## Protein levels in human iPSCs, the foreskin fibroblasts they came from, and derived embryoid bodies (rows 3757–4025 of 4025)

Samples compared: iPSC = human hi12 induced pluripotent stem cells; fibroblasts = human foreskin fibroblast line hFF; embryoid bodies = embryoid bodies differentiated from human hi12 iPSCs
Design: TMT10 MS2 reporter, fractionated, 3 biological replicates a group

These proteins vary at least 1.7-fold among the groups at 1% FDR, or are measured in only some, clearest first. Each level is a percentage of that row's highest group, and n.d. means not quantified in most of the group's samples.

DNA polymerase delta subunit 2 (POLD2): iPSC = 85, fibroblasts = 56, embryoid bodies = 100
RAB11-binding protein RELCH (RELCH): iPSC = 63, fibroblasts = 100, embryoid bodies = 50
Trans-Golgi network integral membrane protein 2 (TGOLN2): iPSC = 54, fibroblasts = 100, embryoid bodies = 48
Iduronate 2-sulfatase (IDS): iPSC = 49, fibroblasts = 100, embryoid bodies = 69
Peptidyl-prolyl cis-trans isomerase-like 4 (PPIL4): iPSC = 76, fibroblasts = 57, embryoid bodies = 100
Translation initiation factor IF-2, mitochondrial (MTIF2): iPSC = 76, fibroblasts = 100, embryoid bodies = 56
Peptidyl-prolyl cis-trans isomerase FKBP2 (FKBP2): iPSC = 56, fibroblasts = 100, embryoid bodies = 81
X-ray repair cross-complementing protein 6 (XRCC6): iPSC = 87, fibroblasts = 52, embryoid bodies = 100
Protein SCO2 homolog, mitochondrial (SCO2): iPSC = 58, fibroblasts = 100, embryoid bodies = 57
Nucleophosmin (NPM1): iPSC = 100, fibroblasts = 53, embryoid bodies = 97
2-amino-3-ketobutyrate coenzyme A ligase, mitochondrial (GCAT): iPSC = 51, fibroblasts = 100, embryoid bodies = 77
RNA cytosine C(5)-methyltransferase NSUN2 (NSUN2): iPSC = 100, fibroblasts = 56, embryoid bodies = 74
DENN domain-containing protein 5B (DENND5B): iPSC = 63, fibroblasts = 52, embryoid bodies = 100
ATP-binding cassette sub-family D member 3 (ABCD3): iPSC = 55, fibroblasts = 100, embryoid bodies = 60
HEAT repeat-containing protein 5A (HEATR5A): iPSC = 87, fibroblasts = 100, embryoid bodies = 55
BH3-interacting domain death agonist (BID): iPSC = 100, fibroblasts = 66, embryoid bodies = 56
REST corepressor 3 (RCOR3): iPSC = 56, fibroblasts = 57, embryoid bodies = 100
60S ribosome subunit biogenesis protein NIP7 homolog (NIP7): iPSC = 100, fibroblasts = 65, embryoid bodies = 47
Zinc finger CCCH domain-containing protein 4 (ZC3H4): iPSC = 82, fibroblasts = 52, embryoid bodies = 100
Zinc finger protein 24 (ZNF24): iPSC = 100, fibroblasts = 53, embryoid bodies = 98
Heterogeneous nuclear ribonucleoprotein D0 (HNRNPD): iPSC = 90, fibroblasts = 54, embryoid bodies = 100
Probable U3 small nucleolar RNA-associated protein 11 (UTP11): iPSC = 100, fibroblasts = 53, embryoid bodies = 78
Cytoplasmic dynein 2 intermediate chain 1 (DYNC2I1): iPSC = 49, fibroblasts = 73, embryoid bodies = 100
SUMO-activating enzyme subunit 2 (UBA2): iPSC = 69, fibroblasts = 51, embryoid bodies = 100
General transcription factor IIH subunit 2-like protein (GTF2H2C/GTF2H2): iPSC = 100, fibroblasts = 51, embryoid bodies = 59
Protein bicaudal D homolog 1 (BICD1): iPSC = 100, fibroblasts = 56, embryoid bodies = 68
Microtubule cross-linking factor 3 (MTCL3): iPSC = 85, fibroblasts = 42, embryoid bodies = 100
KAT8 regulatory NSL complex subunit 3 (KANSL3): iPSC = 73, fibroblasts = 55, embryoid bodies = 100
Pyridoxal kinase (PDXK): iPSC = 51, fibroblasts = 100, embryoid bodies = 62
Protein sprouty homolog 4 (SPRY4): iPSC = 100, fibroblasts = 48, embryoid bodies = 83
Plexin-B1 (PLXNB1): iPSC = 83, fibroblasts = 54, embryoid bodies = 100
Microtubule-associated serine/threonine-protein kinase 4 (MAST4): iPSC = 50, fibroblasts = 100, embryoid bodies = 47
Ragulator complex protein LAMTOR2 (LAMTOR2): iPSC = 61, fibroblasts = 100, embryoid bodies = 57
Syntaxin-binding protein 1 (STXBP1): iPSC = 58, fibroblasts = 100, embryoid bodies = 53
MAGUK p55 subfamily member 2 (MPP2): iPSC = 93, fibroblasts = 52, embryoid bodies = 100
Protein Wiz (WIZ): iPSC = 72, fibroblasts = 57, embryoid bodies = 100
Zinc finger protein 773 (ZNF773/ZNF419/ZNF594): iPSC = 100, fibroblasts = 40, embryoid bodies = 95
Histone H1.2 (H1-2): iPSC = 48, fibroblasts = 83, embryoid bodies = 100
GMP synthase [glutamine-hydrolyzing] (GMPS): iPSC = 99, fibroblasts = 57, embryoid bodies = 100
Ribosomal oxygenase 1 (RIOX1): iPSC = 100, fibroblasts = 57, embryoid bodies = 92
Multiple PDZ domain protein (MPDZ): iPSC = 58, fibroblasts = 75, embryoid bodies = 100
Distal membrane-arm assembly complex protein 2 (DMAC2): iPSC = 100, fibroblasts = 47, embryoid bodies = 100
E3 ubiquitin-protein ligase MARCHF5 (MARCHF5): iPSC = 52, fibroblasts = 100, embryoid bodies = 58
Partitioning defective 6 homolog gamma (PARD6G): iPSC = 58, fibroblasts = 47, embryoid bodies = 100
Stathmin-3 (STMN3): iPSC = 100, fibroblasts = 42, embryoid bodies = 51
Sodium/potassium-transporting ATPase subunit beta-1 (ATP1B1): iPSC = 100, fibroblasts = 49, embryoid bodies = 88
N-lysine methyltransferase SMYD2 (SMYD2): iPSC = n.d., fibroblasts = 100, embryoid bodies = 43
Transcriptional adapter 1 (TADA1): iPSC = 82, fibroblasts = 48, embryoid bodies = 100
V-type proton ATPase subunit E 1 (ATP6V1E1/ATP6V1E2): iPSC = 57, fibroblasts = 100, embryoid bodies = 49
Centromere protein S (CENPS): iPSC = 91, fibroblasts = 53, embryoid bodies = 100
E3 ubiquitin-protein ligase Topors (TOPORS): iPSC = 100, fibroblasts = 55, embryoid bodies = 87
Ubiquitin-conjugating enzyme E2 R2 (UBE2R2): iPSC = 65, fibroblasts = 49, embryoid bodies = 100
Iron-sulfur clusters transporter ABCB7, mitochondrial (ABCB7): iPSC = 100, fibroblasts = 56, embryoid bodies = 71
Coiled-coil domain-containing protein 8 (CCDC8): iPSC = 56, fibroblasts = 100, embryoid bodies = 81
Zinc finger protein 316 (ZNF316): iPSC = 100, fibroblasts = 48, embryoid bodies = 68
Membrane-bound glycerophospholipid O-acyltransferase 2 (MBOAT2): iPSC = 53, fibroblasts = 100, embryoid bodies = 58
5-taurinomethyluridine-[tRNA] synthase subunit GTPB3, mitochondrial (GTPBP3): iPSC = 100, fibroblasts = 53, embryoid bodies = 92
BLOC-1-related complex subunit 5 (BORCS5): iPSC = 56, fibroblasts = 100, embryoid bodies = 78
Histone deacetylase 3 (HDAC3): iPSC = 69, fibroblasts = 54, embryoid bodies = 100
Sedoheptulokinase (SHPK): iPSC = 100, fibroblasts = 53, embryoid bodies = 99
Ubiquitin carboxyl-terminal hydrolase 4 (USP4): iPSC = 71, fibroblasts = 100, embryoid bodies = 57
DnaJ homolog subfamily C member 30, mitochondrial (DNAJC30): iPSC = 53, fibroblasts = 100, embryoid bodies = 51
Syntaxin-6 (STX6): iPSC = 100, fibroblasts = 79, embryoid bodies = 57
Ubiquitin-conjugating enzyme E2 Q1 (UBE2Q1): iPSC = 83, fibroblasts = 100, embryoid bodies = 57
Short/branched chain specific acyl-CoA dehydrogenase, mitochondrial (ACADSB): iPSC = 56, fibroblasts = 100, embryoid bodies = 76
Histone H1.4 (H1-4): iPSC = 49, fibroblasts = 56, embryoid bodies = 100
Calcium-regulated heat-stable protein 1 (CARHSP1): iPSC = 100, fibroblasts = 52, embryoid bodies = 86
Zinc finger protein basonuclin-2 (BNC2): iPSC = 85, fibroblasts = 100, embryoid bodies = 53
Nondiscriminating glutamyl-tRNA synthetase EARS2, mitochondrial (EARS2): iPSC = 100, fibroblasts = 55, embryoid bodies = 79
Ubiquitin-conjugating enzyme E2 variant 2 (UBE2V2): iPSC = 68, fibroblasts = 50, embryoid bodies = 100
E3 ubiquitin-protein ligase RNF5 (RNF5): iPSC = 100, fibroblasts = 53, embryoid bodies = 82
N-chimaerin (CHN1): iPSC = 85, fibroblasts = 54, embryoid bodies = 100
ERI1 exoribonuclease 3 (ERI3): iPSC = 53, fibroblasts = 100, embryoid bodies = 71
ADP/ATP translocase 1 (SLC25A4): iPSC = 100, fibroblasts = 56, embryoid bodies = 74
EEF1A lysine methyltransferase 1 (EEF1AKMT1): iPSC = 51, fibroblasts = 63, embryoid bodies = 100
Rho GTPase-activating protein 26 (ARHGAP26): iPSC = 100, fibroblasts = 43, embryoid bodies = 67
Succinate dehydrogenase assembly factor 3, mitochondrial (SDHAF3): iPSC = 100, fibroblasts = 47, embryoid bodies = 67
Mitochondrial enolase superfamily member 1 (ENOSF1): iPSC = 57, fibroblasts = 100, embryoid bodies = 72
Surfeit locus protein 1 (SURF1): iPSC = 65, fibroblasts = 47, embryoid bodies = 100
Carboxy-terminal domain RNA polymerase II polypeptide A small phosphatase 2 (CTDSP2): iPSC = 50, fibroblasts = 100, embryoid bodies = 65
MAU2 chromatid cohesion factor homolog (MAU2): iPSC = 100, fibroblasts = 54, embryoid bodies = 89
Aprataxin (APTX): iPSC = 82, fibroblasts = 100, embryoid bodies = 55
1-phosphatidylinositol 4,5-bisphosphate phosphodiesterase gamma-2 (PLCG2): iPSC = 43, fibroblasts = 62, embryoid bodies = 100
Insulin receptor substrate 2 (IRS2): iPSC = 54, fibroblasts = 100, embryoid bodies = 68
Inorganic pyrophosphatase 2, mitochondrial (PPA2): iPSC = 57, fibroblasts = 100, embryoid bodies = 69
Splicing factor ESS-2 homolog (ESS2): iPSC = 99, fibroblasts = 54, embryoid bodies = 100
Cellular tumor antigen p53 (TP53): iPSC = 100, fibroblasts = 49, embryoid bodies = 86
Transmembrane and coiled-coil domain-containing protein 6 (TMCO6): iPSC = 100, fibroblasts = 53, embryoid bodies = 90
Rab proteins geranylgeranyltransferase component A 1 (CHM): iPSC = 55, fibroblasts = 100, embryoid bodies = 56
Endothelial protein C receptor (PROCR): iPSC = 69, fibroblasts = 100, embryoid bodies = 51
E3 ubiquitin-protein ligase SH3RF1 (SH3RF1): iPSC = 46, fibroblasts = 100, embryoid bodies = 46
Multiple inositol polyphosphate phosphatase 1 (MINPP1): iPSC = 67, fibroblasts = 100, embryoid bodies = 57
Non-histone chromosomal protein HMG-17 (HMGN2): iPSC = 50, fibroblasts = 100, embryoid bodies = 79
Myeloid leukemia factor 1 (MLF1): iPSC = 100, fibroblasts = 59, embryoid bodies = 54
AP-3 complex subunit mu-1 (AP3M1): iPSC = 49, fibroblasts = 100, embryoid bodies = 62
TSC22 domain family protein 2 (TSC22D2): iPSC = 56, fibroblasts = 100, embryoid bodies = 74
Proton-transporting V-type ATPase complex assembly regulator TMEM9 (TMEM9): iPSC = 100, fibroblasts = 54, embryoid bodies = 95
Tetratricopeptide repeat protein 13 (TTC13): iPSC = 57, fibroblasts = 100, embryoid bodies = 86
Leucine-rich repeat-containing protein 57 (LRRC57): iPSC = 55, fibroblasts = 100, embryoid bodies = 91
Shugoshin 2 (SGO2): iPSC = 92, fibroblasts = 49, embryoid bodies = 100
Calnexin (CANX): iPSC = 49, fibroblasts = 100, embryoid bodies = 51
RNA-binding protein 33 (RBM33): iPSC = 89, fibroblasts = 56, embryoid bodies = 100
BET1-like protein (BET1L): iPSC = 74, fibroblasts = 100, embryoid bodies = 53
Calponin-3 (CNN3): iPSC = 56, fibroblasts = 75, embryoid bodies = 100
Acylglycerol kinase, mitochondrial (AGK): iPSC = 74, fibroblasts = 100, embryoid bodies = 57
Serine/threonine-protein kinase STK11 (STK11): iPSC = 83, fibroblasts = 100, embryoid bodies = 54
Phosphatidylinositol 4-kinase type 2-beta (PI4K2B): iPSC = 67, fibroblasts = 100, embryoid bodies = 54
RRP15-like protein (RRP15): iPSC = 100, fibroblasts = 54, embryoid bodies = 73
D-aminoacyl-tRNA deacylase 1 (DTD1): iPSC = 78, fibroblasts = 100, embryoid bodies = 56
Tetratricopeptide repeat protein 19, mitochondrial (TTC19): iPSC = 100, fibroblasts = 45, embryoid bodies = 92
Intraflagellar transport protein 57 homolog (IFT57): iPSC = 50, fibroblasts = 100, embryoid bodies = 83
Mediator of RNA polymerase II transcription subunit 10 (MED10): iPSC = 87, fibroblasts = 49, embryoid bodies = 100
DnaJ homolog subfamily C member 1 (DNAJC1): iPSC = 56, fibroblasts = 100, embryoid bodies = 61
DnaJ homolog subfamily C member 25 (DNAJC25): iPSC = 53, fibroblasts = 100, embryoid bodies = 58
Diphosphoinositol polyphosphate phosphohydrolase 3-beta (NUDT11): iPSC = 74, fibroblasts = 52, embryoid bodies = 100
[Pyruvate dehydrogenase (acetyl-transferring)] kinase isozyme 3, mitochondrial (PDK3): iPSC = 84, fibroblasts = 57, embryoid bodies = 100
Mastermind-like protein 1 (MAML1): iPSC = 81, fibroblasts = 53, embryoid bodies = 100
Tectonin beta-propeller repeat-containing protein 1 (TECPR1): iPSC = 49, fibroblasts = 100, embryoid bodies = 100
TAR DNA-binding protein 43 (TARDBP): iPSC = 74, fibroblasts = 55, embryoid bodies = 100
Induced myeloid leukemia cell differentiation protein Mcl-1 (MCL1): iPSC = 100, fibroblasts = 57, embryoid bodies = 60
Borealin (CDCA8): iPSC = 100, fibroblasts = 50, embryoid bodies = 90
SCL-interrupting locus protein (STIL): iPSC = 100, fibroblasts = 55, embryoid bodies = 81
Palmitoyl-protein thioesterase 1 (PPT1): iPSC = 74, fibroblasts = 55, embryoid bodies = 100
RNA 2'-O-methyltransferase FBLL1 (FBLL1): iPSC = 100, fibroblasts = 55, embryoid bodies = 89
SHC SH2 domain-binding protein 1 (SHCBP1): iPSC = 93, fibroblasts = 100, embryoid bodies = 57
F-box only protein 7 (FBXO7): iPSC = 60, fibroblasts = 100, embryoid bodies = 49
WD repeat domain-containing protein 83 (WDR83): iPSC = 84, fibroblasts = 55, embryoid bodies = 100
E3 ubiquitin-protein ligase RNF220 (RNF220): iPSC = 100, fibroblasts = 56, embryoid bodies = 99
Protein Shroom2 (SHROOM2): iPSC = 71, fibroblasts = 54, embryoid bodies = 100
Zinc-alpha-2-glycoprotein (AZGP1): iPSC = 95, fibroblasts = 100, embryoid bodies = 50
Ubiquitin thioesterase OTU1 (YOD1): iPSC = 62, fibroblasts = 56, embryoid bodies = 100
Secretory carrier-associated membrane protein 2 (SCAMP2): iPSC = 57, fibroblasts = 100, embryoid bodies = 72
Selenocysteine insertion sequence-binding protein 2-like (SECISBP2L): iPSC = 61, fibroblasts = 100, embryoid bodies = 53
Protein TANC1 (TANC1): iPSC = 51, fibroblasts = 100, embryoid bodies = 68
Semaphorin-3A (SEMA3A): iPSC = 68, fibroblasts = 100, embryoid bodies = 56
BPTF-associated chromatin complex component 1 (BACC1): iPSC = 54, fibroblasts = 57, embryoid bodies = 100
Cytoplasmic protein NCK2 (NCK2): iPSC = 100, fibroblasts = 56, embryoid bodies = 70
DNA repair endonuclease XPF (ERCC4): iPSC = 53, fibroblasts = 100, embryoid bodies = 69
Microprocessor complex subunit DGCR8 (DGCR8): iPSC = 96, fibroblasts = 57, embryoid bodies = 100
5'(3')-deoxyribonucleotidase, cytosolic type (NT5C): iPSC = 55, fibroblasts = 100, embryoid bodies = 61
Polyphosphoinositide phosphatase (FIG4): iPSC = 49, fibroblasts = 100, embryoid bodies = 100
HAUS augmin-like complex subunit 2 (HAUS2): iPSC = 89, fibroblasts = 50, embryoid bodies = 100
3-phosphoinositide-dependent protein kinase 1 (PDPK1/PDPK2P): iPSC = 65, fibroblasts = 100, embryoid bodies = 53
Mitoguardin 2 (MIGA2): iPSC = 55, fibroblasts = 100, embryoid bodies = 51
TBC1 domain family member 22A (TBC1D22A): iPSC = 57, fibroblasts = 100, embryoid bodies = 62
KICSTOR complex protein SZT2 (SZT2): iPSC = 51, fibroblasts = 100, embryoid bodies = 72
TLE family member 5 (TLE5): iPSC = 74, fibroblasts = 100, embryoid bodies = 57
Transmembrane emp24 domain-containing protein 1 (TMED1): iPSC = 56, fibroblasts = 100, embryoid bodies = 48
HMG box transcription factor BBX (BBX): iPSC = 52, fibroblasts = 72, embryoid bodies = 100
E3 ubiquitin-protein transferase RMND5B (RMND5B): iPSC = 52, fibroblasts = 100, embryoid bodies = 59
Neuralized-like protein 4 (NEURL4): iPSC = 100, fibroblasts = 57, embryoid bodies = 81
Semaphorin-4B (SEMA4B): iPSC = 100, fibroblasts = 46, embryoid bodies = 89
Peptidyl-prolyl cis-trans isomerase FKBP1A (FKBP1A): iPSC = 57, fibroblasts = 100, embryoid bodies = 75
Alpha-1,6-mannosyl-glycoprotein 2-beta-N-acetylglucosaminyltransferase (MGAT2): iPSC = 54, fibroblasts = 100, embryoid bodies = 51
Glutathione S-transferase 3, mitochondrial (MGST3): iPSC = 54, fibroblasts = 100, embryoid bodies = 47
Tubulointerstitial nephritis antigen-like (TINAGL1): iPSC = 100, fibroblasts = 47, embryoid bodies = 53
DDB1- and CUL4-associated factor 13 (DCAF13): iPSC = 100, fibroblasts = 46, embryoid bodies = 73
ATP-dependent DNA helicase Q4 (RECQL4): iPSC = 100, fibroblasts = 51, embryoid bodies = 97
U6 snRNA-associated Sm-like protein LSm7 (LSM7): iPSC = 78, fibroblasts = 57, embryoid bodies = 100
DnaJ homolog subfamily A member 3, mitochondrial (DNAJA3): iPSC = 100, fibroblasts = 55, embryoid bodies = 91
Beta-centractin (ACTR1B): iPSC = 48, fibroblasts = 100, embryoid bodies = 84
Mitogen-activated protein kinase kinase kinase 2 (MAP3K2): iPSC = 46, fibroblasts = 100, embryoid bodies = 52
Multiple epidermal growth factor-like domains protein 8 (MEGF8): iPSC = 52, fibroblasts = 81, embryoid bodies = 100
Nucleoside diphosphate kinase 3 (NME3): iPSC = 100, fibroblasts = 62, embryoid bodies = 49
Intermembrane lipid transfer protein VPS13B (VPS13B): iPSC = 62, fibroblasts = 100, embryoid bodies = 53
Ankyrin-2 (ANK2): iPSC = 52, fibroblasts = 81, embryoid bodies = 100
Rhomboid domain-containing protein 2 (RHBDD2): iPSC = 57, fibroblasts = 64, embryoid bodies = 100
COX assembly mitochondrial protein 2 homolog (CMC2): iPSC = 52, fibroblasts = 100, embryoid bodies = 59
Transmembrane emp24 domain-containing protein 4 (TMED4): iPSC = 57, fibroblasts = 100, embryoid bodies = 78
Ubiquitin-associated protein 2 (UBAP2): iPSC = 100, fibroblasts = 52, embryoid bodies = 82
Cofilin-1 (CFL1): iPSC = 54, fibroblasts = 100, embryoid bodies = 72
Small ribosomal subunit protein eS6 (RPS6): iPSC = 85, fibroblasts = 57, embryoid bodies = 100
DIS3-like exonuclease 1 (DIS3L): iPSC = 100, fibroblasts = 48, embryoid bodies = 86
SUMO-activating enzyme subunit 1 (SAE1): iPSC = 72, fibroblasts = 48, embryoid bodies = 100
Glutamine amidotransferase-like class 1 domain-containing protein 1 (GATD1): iPSC = 49, fibroblasts = 100, embryoid bodies = 71
RING-type E3 ubiquitin-protein ligase PPIL2 (PPIL2): iPSC = 86, fibroblasts = 56, embryoid bodies = 100
U6 snRNA-associated Sm-like protein LSm1 (LSM1): iPSC = 67, fibroblasts = 100, embryoid bodies = 57
Eukaryotic translation initiation factor 4E type 3 (EIF4E3): iPSC = 100, fibroblasts = 93, embryoid bodies = 55
Peroxisomal biogenesis factor 3 (PEX3): iPSC = 83, fibroblasts = 100, embryoid bodies = 57
Zinc finger protein 507 (ZNF507): iPSC = 85, fibroblasts = 54, embryoid bodies = 100
Segment polarity protein dishevelled homolog DVL-3 (DVL3): iPSC = 83, fibroblasts = 100, embryoid bodies = 50
Transportin-2 (TNPO2): iPSC = 58, fibroblasts = 100, embryoid bodies = 57
Dual specificity protein kinase CLK1 (CLK1): iPSC = 82, fibroblasts = 52, embryoid bodies = 100
NADH dehydrogenase [ubiquinone] 1 alpha subcomplex subunit 6 (NDUFA6): iPSC = 88, fibroblasts = 56, embryoid bodies = 100
Proline-rich protein 11 (PRR11): iPSC = 67, fibroblasts = 57, embryoid bodies = 100
Serine/threonine-protein kinase B-raf (BRAF): iPSC = 75, fibroblasts = 51, embryoid bodies = 100
Zinc finger protein 346 (ZNF346): iPSC = 62, fibroblasts = 51, embryoid bodies = 100
Protein KHNYN (KHNYN): iPSC = 54, fibroblasts = 100, embryoid bodies = 69
Complement factor I (CFI): iPSC = 87, fibroblasts = 100, embryoid bodies = 56
Malignant fibrous histiocytoma-amplified sequence 1 (MFHAS1): iPSC = 79, fibroblasts = 55, embryoid bodies = 100
Protein arginine N-methyltransferase 3 (PRMT3): iPSC = 100, fibroblasts = 54, embryoid bodies = 69
Histone-lysine N-methyltransferase, H3 lysine-79 specific (DOT1L): iPSC = 86, fibroblasts = 55, embryoid bodies = 100
Ras-related protein Rab-3A (RAB3A): iPSC = 100, fibroblasts = n.d., embryoid bodies = 51
RAB6-interacting golgin (GORAB): iPSC = 57, fibroblasts = 100, embryoid bodies = 73
RNA exonuclease 1 homolog (REXO1): iPSC = 100, fibroblasts = 48, embryoid bodies = 56
Microtubule nucleation factor SSNA1 (SSNA1): iPSC = 100, fibroblasts = 54, embryoid bodies = 64
CDK5 regulatory subunit-associated protein 2 (CDK5RAP2): iPSC = 82, fibroblasts = 53, embryoid bodies = 100
Uncharacterized protein C1orf50 (C1orf50): iPSC = 54, fibroblasts = 100, embryoid bodies = 64
E3 ubiquitin-protein ligase TRIM37 (TRIM37): iPSC = 100, fibroblasts = 51, embryoid bodies = 95
Deubiquitinase OTUD6B (OTUD6B): iPSC = 100, fibroblasts = 53, embryoid bodies = 61
Solute carrier family 12 member 9 (SLC12A9): iPSC = 71, fibroblasts = 100, embryoid bodies = 54
Zinc finger protein 618 (ZNF618): iPSC = 57, fibroblasts = 64, embryoid bodies = 100
Small ribosomal subunit protein mS25 (MRPS25): iPSC = 100, fibroblasts = 57, embryoid bodies = 82
Replication protein A 14 kDa subunit (RPA3): iPSC = 75, fibroblasts = 53, embryoid bodies = 100
Histone H1.5 (H1-5): iPSC = 57, fibroblasts = 57, embryoid bodies = 100
5-taurinomethyluridine-[tRNA] synthase subunit MTO1, mitochondrial (MTO1): iPSC = 100, fibroblasts = 52, embryoid bodies = 74
Transcription initiation factor TFIID subunit 5 (TAF5): iPSC = 100, fibroblasts = 54, embryoid bodies = 88
Mitochondrial import receptor subunit TOM6 homolog (TOMM6): iPSC = 100, fibroblasts = 57, embryoid bodies = 54
Plasminogen receptor (KT) (PLGRKT): iPSC = 53, fibroblasts = 100, embryoid bodies = 67
Serine/threonine-protein phosphatase 4 catalytic subunit (PPP4C): iPSC = 72, fibroblasts = 56, embryoid bodies = 100
Synaptosomal-associated protein 29 (SNAP29): iPSC = 55, fibroblasts = 100, embryoid bodies = 65
Suppressor of tumorigenicity 7 protein (ST7): iPSC = 49, fibroblasts = 100, embryoid bodies = 56
UBX domain-containing protein 2B (UBXN2B): iPSC = 89, fibroblasts = 57, embryoid bodies = 100
EGF-like repeat and discoidin I-like domain-containing protein 3 (EDIL3): iPSC = 62, fibroblasts = 100, embryoid bodies = 52
Protein WWC2 (WWC2): iPSC = 80, fibroblasts = 100, embryoid bodies = 54
Melanotransferrin (MELTF): iPSC = 56, fibroblasts = 80, embryoid bodies = 100
Transcription elongation factor 1 homolog (ELOF1): iPSC = 82, fibroblasts = 51, embryoid bodies = 100
Ubiquitin domain-containing protein 2 (UBTD2): iPSC = 68, fibroblasts = 100, embryoid bodies = 52
Golgi integral membrane protein 4 (GOLIM4): iPSC = 51, fibroblasts = 100, embryoid bodies = 62
DNA excision repair protein ERCC-6 (ERCC6): iPSC = 55, fibroblasts = 100, embryoid bodies = 57
Small VCP/p97-interacting protein (SVIP): iPSC = 54, fibroblasts = 100, embryoid bodies = 80
Protein ENL (MLLT1): iPSC = 57, fibroblasts = 100, embryoid bodies = 52
Threonine--tRNA ligase 1, cytoplasmic (TARS1): iPSC = 100, fibroblasts = 66, embryoid bodies = 51
Kinase suppressor of Ras 1 (KSR1): iPSC = 100, fibroblasts = 51, embryoid bodies = 94
BRI3-binding protein (BRI3BP): iPSC = 77, fibroblasts = 100, embryoid bodies = 57
Zinc finger protein 544 (ZNF544): iPSC = 100, fibroblasts = 75, embryoid bodies = 56
Actin-related protein 2/3 complex subunit 5-like protein (ARPC5L): iPSC = 77, fibroblasts = 100, embryoid bodies = 52
Cyclin-dependent kinase 8 (CDK8/CDK19): iPSC = 51, fibroblasts = 66, embryoid bodies = 100
Ras-related protein Rab-2B (RAB2B): iPSC = 57, fibroblasts = 77, embryoid bodies = 100
H/ACA ribonucleoprotein complex subunit 1 (GAR1): iPSC = 96, fibroblasts = 55, embryoid bodies = 100
Tetratricopeptide repeat protein 31 (TTC31): iPSC = 100, fibroblasts = 52, embryoid bodies = 93
ER degradation-enhancing alpha-mannosidase-like protein 3 (EDEM3): iPSC = 55, fibroblasts = 100, embryoid bodies = 83
ATP synthase mitochondrial F1 complex assembly factor 1 (ATPAF1): iPSC = 91, fibroblasts = 57, embryoid bodies = 100
Peroxiredoxin-1 (PRDX1): iPSC = 100, fibroblasts = 54, embryoid bodies = 75
Uncharacterized protein C14orf119 (C14orf119): iPSC = 76, fibroblasts = 100, embryoid bodies = 56
Presenilin-associated rhomboid-like protein, mitochondrial (PARL): iPSC = 100, fibroblasts = 57, embryoid bodies = 71
Coiled-coil domain-containing protein 82 (CCDC82): iPSC = 69, fibroblasts = 52, embryoid bodies = 100
Membrane-associated guanylate kinase, WW and PDZ domain-containing protein 3 (MAGI3): iPSC = 54, fibroblasts = 74, embryoid bodies = 100
AN1-type zinc finger protein 3 (ZFAND3): iPSC = 56, fibroblasts = 61, embryoid bodies = 100
Sec1 family domain-containing protein 2 (SCFD2): iPSC = 62, fibroblasts = 100, embryoid bodies = 55
Fanconi anemia core complex-associated protein 100 (FAAP100): iPSC = 83, fibroblasts = 55, embryoid bodies = 100
Alpha-ketoglutarate-dependent dioxygenase alkB homolog 4 (ALKBH4): iPSC = 100, fibroblasts = 53, embryoid bodies = 86
Palmitoyltransferase ZDHHC6 (ZDHHC6): iPSC = 60, fibroblasts = 100, embryoid bodies = 53
E3 ubiquitin-protein ligase pellino homolog 1 (PELI1): iPSC = 98, fibroblasts = 56, embryoid bodies = 100
Protein prune homolog 2 (PRUNE2): iPSC = 98, fibroblasts = 100, embryoid bodies = 53
Protein NPAT (NPAT): iPSC = 100, fibroblasts = 57, embryoid bodies = 93
ASNSD1: iPSC = 87, fibroblasts = 58, embryoid bodies = 100
Very-long-chain 3-oxoacyl-CoA reductase (HSD17B12): iPSC = 100, fibroblasts = 88, embryoid bodies = 57
Serum paraoxonase/arylesterase 2 (PON2): iPSC = 57, fibroblasts = 77, embryoid bodies = 100
Lupus La protein (SSB): iPSC = 100, fibroblasts = 55, embryoid bodies = 98
Bromo adjacent homology domain-containing 1 protein (BAHD1): iPSC = 100, fibroblasts = 56, embryoid bodies = 73
Acyl-CoA synthetase short-chain family member 3, mitochondrial (ACSS3): iPSC = 85, fibroblasts = 57, embryoid bodies = 100
Biogenesis of lysosome-related organelles complex 1 subunit 1 (BLOC1S1): iPSC = 54, fibroblasts = 100, embryoid bodies = 66
Kinesin-like protein KIF3C (KIF3C): iPSC = 100, fibroblasts = 56, embryoid bodies = 75
Dehydrodolichyl diphosphate synthase complex subunit NUS1 (NUS1): iPSC = 100, fibroblasts = 55, embryoid bodies = 81
Histone H3.1 (H3C1/H3-4): iPSC = 70, fibroblasts = 55, embryoid bodies = 100
Coiled-coil domain-containing protein 102A (CCDC102A): iPSC = 57, fibroblasts = 76, embryoid bodies = 100
Protein phosphatase 1 regulatory subunit 35 (PPP1R35): iPSC = 82, fibroblasts = 57, embryoid bodies = 100
Forkhead box protein P4 (FOXP4): iPSC = 87, fibroblasts = 57, embryoid bodies = 100
Alpha-catulin (CTNNAL1): iPSC = 100, fibroblasts = 57, embryoid bodies = 95
Kinesin-like protein KIF16B (KIF16B): iPSC = 76, fibroblasts = 100, embryoid bodies = 58
Peroxisome biogenesis factor 10 (PEX10): iPSC = 70, fibroblasts = 57, embryoid bodies = 100
Mitotic checkpoint protein BUB3 (BUB3): iPSC = 99, fibroblasts = 56, embryoid bodies = 100
Nucleolar protein 58 (NOP58): iPSC = 100, fibroblasts = 57, embryoid bodies = 89
Spermine synthase (SMS): iPSC = 100, fibroblasts = 82, embryoid bodies = 57
tRNA dimethylallyltransferase (TRIT1): iPSC = 100, fibroblasts = 56, embryoid bodies = 98
Methionine adenosyltransferase 2 subunit beta (MAT2B): iPSC = 84, fibroblasts = 100, embryoid bodies = 56
Large ribosomal subunit protein uL2m (MRPL2): iPSC = 87, fibroblasts = 57, embryoid bodies = 100
TLC domain-containing protein 3A (TLCD3A): iPSC = 59, fibroblasts = 100, embryoid bodies = 57